Proteome of Escherichia coli K-12 MG1655 wild type and five metabolic gene deletion strains at mid-exponential phase

Wild-type E. coli K-12 MG1655 and strains lacking single genes of central energy metabolism were grown in LB broth to mid-exponential phase, and their whole-cell proteomes were compared. The deleted genes are aspA (aspartate ammonia-lyase), nuoI (a subunit of NADH:ubiquinone oxidoreductase I, the first complex of the respiratory chain), and three TCA cycle enzymes: gltA (citrate synthase), icd (isocitrate dehydrogenase) and sucA (the E1 subunit of 2-oxoglutarate dehydrogenase). Several of these mutants tolerate aminoglycoside antibiotics, which act on the ribosome, better than the wild type, and the comparison asks how their proteomes differ. Such tolerance is usually attributed to reduced proton motive force and hence reduced drug uptake. The study found no such reduction in membrane potential or gentamicin uptake, and instead links tolerance to lower levels of ribosomal proteins.

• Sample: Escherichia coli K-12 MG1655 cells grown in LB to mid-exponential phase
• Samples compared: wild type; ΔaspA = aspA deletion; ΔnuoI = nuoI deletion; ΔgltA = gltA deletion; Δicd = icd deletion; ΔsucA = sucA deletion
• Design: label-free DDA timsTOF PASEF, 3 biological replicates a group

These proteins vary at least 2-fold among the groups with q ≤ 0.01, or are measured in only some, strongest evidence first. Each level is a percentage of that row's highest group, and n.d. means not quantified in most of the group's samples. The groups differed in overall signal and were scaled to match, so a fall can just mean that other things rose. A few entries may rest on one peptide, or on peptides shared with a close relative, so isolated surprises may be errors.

| gene name | wild type | ΔaspA | ΔnuoI | ΔgltA | Δicd | ΔsucA |
| --- | --- | --- | --- | --- | --- | --- |
| carB | 100 | 80 | 24 | 64 | 7 | 2 |
| pyrI | 68 | 100 | 29 | 79 | 7 | 4 |
| carA | 99 | 100 | 30 | 71 | 10 | 5 |
| flu | 100 | 7 | 9 | 11 | 4 | 4 |
| pyrB | 67 | 100 | 25 | 80 | 11 | 5 |
| grcA | 75 | 58 | 100 | 40 | 8 | 21 |
| uspE | 7 | 71 | 100 | 60 | n.d. | 50 |
| sucB | 73 | 94 | 75 | 100 | 53 | 12 |
| napA | 100 | 9 | n.d. | 6 | n.d. | 3 |
| gabT | 13 | 24 | 28 | 40 | 24 | 100 |
| ansB | 100 | 43 | 31 | 31 | 11 | 3 |
| fadA | 5 | 80 | 68 | 100 | 10 | 98 |
| yahO | 14 | 31 | 28 | 42 | 15 | 100 |
| hdeB | 79 | 14 | 84 | 62 | 61 | 100 |
| astC | 7 | 20 | 6 | 36 | 5 | 100 |
| narH | 98 | 48 | 100 | 38 | 6 | 25 |
| glaH | n.d. | n.d. | 9 | 31 | n.d. | 100 |
| glcB | 23 | 76 | 54 | 82 | 17 | 100 |
| fbaB | 28 | 40 | 32 | 45 | 9 | 100 |
| glnA | 49 | 80 | 23 | 100 | 42 | 29 |
| ycaC | 10 | 35 | 26 | 41 | 25 | 100 |
| wrbA | 23 | 24 | 40 | 32 | 30 | 100 |
| fadB | 14 | 42 | 20 | 85 | 17 | 100 |
| narG | 100 | 68 | 81 | 21 | n.d. | 12 |
| dps | 41 | 31 | 52 | 74 | 17 | 100 |
| lhgD | 11 | n.d. | 10 | 29 | n.d. | 100 |
| cysP | 77 | 100 | 73 | 84 | 8 | 68 |
| talA | 20 | 10 | 43 | 41 | 43 | 100 |
| nrdB | 84 | 9 | 38 | 13 | 100 | 40 |
| rsmG | 52 | 9 | 19 | 19 | 100 | 32 |
| ycgR | 100 | 67 | 38 | 83 | 11 | 55 |
| pyrD | 100 | 93 | 33 | 65 | 24 | 19 |
| psiF | 18 | 34 | 39 | 74 | 22 | 100 |
| gltI | 46 | 75 | 61 | 100 | 22 | 67 |
| ydfZ | 100 | 85 | 33 | 34 | 20 | 19 |
| ibpB | 49 | 52 | 21 | 35 | 82 | 100 |
| flgB | 80 | 59 | 100 | 70 | 15 | 51 |
| ugpB | 24 | 31 | 19 | 58 | 20 | 100 |
| gltA | 36 | 72 | 49 | n.d. | 17 | 100 |
| speE | 100 | 35 | 16 | 36 | 35 | 20 |
| upp | 100 | 83 | 38 | 72 | 32 | 28 |
| ybjP | 12 | 20 | 79 | 69 | 38 | 100 |
| rnr | 100 | 15 | 23 | 29 | 78 | 78 |
| dppA | 36 | 42 | 57 | 72 | 31 | 100 |
| tar | 76 | 86 | 82 | 100 | 15 | 60 |
| yahK | 30 | 29 | 65 | 57 | 29 | 100 |
| oppA | 52 | 81 | 51 | 100 | 18 | 75 |
| slyX | 86 | 100 | 53 | 92 | 47 | 27 |
| yrfG | 63 | 35 | 34 | 43 | 100 | 22 |
| tnaA | 53 | 80 | 100 | 66 | 29 | 72 |
| efeO | 40 | 65 | 29 | 64 | 45 | 100 |
| ecnB | 23 | 22 | 35 | 43 | 36 | 100 |
| pdxI | 26 | 33 | 29 | 35 | 25 | 100 |
| elaA | 16 | 100 | 17 | 75 | 17 | 22 |
| garR | 43 | 47 | 53 | 41 | 17 | 100 |
| menC | 33 | 29 | 54 | 31 | 100 | 26 |
| paaY | 20 | 17 | 53 | 24 | n.d. | 100 |
| pdeH | 100 | 66 | 27 | 69 | 24 | 31 |
| ygiW | 26 | 41 | 100 | 78 | 30 | 87 |
| mog | 25 | 60 | 100 | 71 | 61 | 18 |
| osmC | 35 | 37 | 72 | 52 | 41 | 100 |
| osmY | 31 | 49 | 76 | 72 | 44 | 100 |
| aceA | 49 | 59 | 49 | 53 | 33 | 100 |
| nikA | 100 | n.d. | 23 | n.d. | n.d. | n.d. |
| prs | 86 | 100 | 69 | 75 | 67 | 42 |
| pyrC | 75 | 100 | 53 | 80 | 37 | 30 |
| fucO | 30 | 60 | 78 | 74 | 34 | 100 |
| agp | 51 | 78 | 100 | 83 | 35 | 98 |
| deaD | 54 | 43 | 33 | 41 | 100 | 25 |
| fumA | 59 | 93 | 65 | 100 | 37 | 80 |
| guaC | 88 | 100 | 56 | 82 | 45 | 40 |
| mdh | 60 | 100 | 89 | 100 | 29 | 71 |
| kbp | 35 | 32 | 100 | 80 | 64 | 99 |
| gatZ | 54 | 73 | 96 | 63 | 33 | 100 |
| ivy | 51 | 62 | 40 | 83 | 27 | 100 |
| dacC | 30 | 46 | 58 | 48 | 30 | 100 |
| sdhA | 50 | 76 | 55 | 82 | 49 | 100 |
| msrB | 69 | 93 | 59 | 100 | 40 | 62 |
| trhO | 100 | 95 | 74 | 43 | 97 | 29 |
| cheA | 100 | 86 | 56 | 91 | 39 | 81 |
| ridA | 61 | 100 | 80 | 75 | 42 | 33 |
| araF | 38 | 94 | 86 | 85 | n.d. | 100 |
| gdhA | 49 | 79 | 63 | 100 | 38 | 92 |
| sdaB | 65 | 58 | 84 | 39 | 100 | 34 |
| glnH | 61 | 79 | 37 | 100 | 42 | 49 |
| argT | 49 | 63 | 62 | 89 | 38 | 100 |
| cysK | 90 | 99 | 100 | 99 | 39 | 95 |
| dadA | 39 | 49 | 46 | 63 | 38 | 100 |
| msrA | 54 | 36 | 65 | 52 | 68 | 100 |
| fliH | 53 | 41 | 100 | 63 | 38 | 86 |
| yjbJ | 36 | 33 | 100 | 78 | 65 | 91 |
| yqhD | 53 | 40 | 41 | 34 | 100 | 41 |
| pepB | 91 | 100 | 66 | 81 | 45 | 60 |
| aldA | 46 | 71 | 51 | 78 | 41 | 100 |
| acnA | 46 | 51 | 39 | 70 | 56 | 100 |
| aceB | 41 | 53 | 47 | 47 | 40 | 100 |
| fbp | 100 | 61 | 37 | 57 | 61 | 56 |
| sdhB | 47 | 59 | 42 | 80 | 45 | 100 |
| adhE | 55 | 44 | 59 | 50 | 49 | 100 |
| sthA | 72 | 97 | 49 | 100 | 59 | 93 |
| sucD | 59 | 96 | 81 | 100 | 46 | 60 |
| hchA | 45 | 63 | 90 | 73 | 44 | 100 |
| purH | 95 | 84 | 65 | 65 | 100 | 47 |
| ydgA | 50 | 46 | 60 | 68 | 52 | 100 |
| iscS | 63 | 59 | 48 | 56 | 100 | 79 |
| ptsI | 61 | 52 | 54 | 49 | 100 | 59 |
| cysS | 74 | 64 | 63 | 49 | 100 | 53 |

The first enzymes of pyrimidine synthesis (CarA, CarB, PyrB, PyrI) fall to about a tenth of their peak or less in the Δicd and ΔsucA strains. SucB, encoded just downstream of sucA in the same operon, is lowest in ΔsucA, in keeping with a polar effect. ΔsucA also peaks for the fatty acid oxidation enzyme FadB, for malate synthase G and for stress proteins such as Dps and WrbA, and is near the peak for FadA. Nitrate reductase subunits NapA and NarG are highest in the wild type, and NarH is high in both the wild type and ΔnuoI, which may reflect differences in oxygen availability between cultures. Each deletion is a single strain, so some differences may be specific to that strain rather than to the missing gene.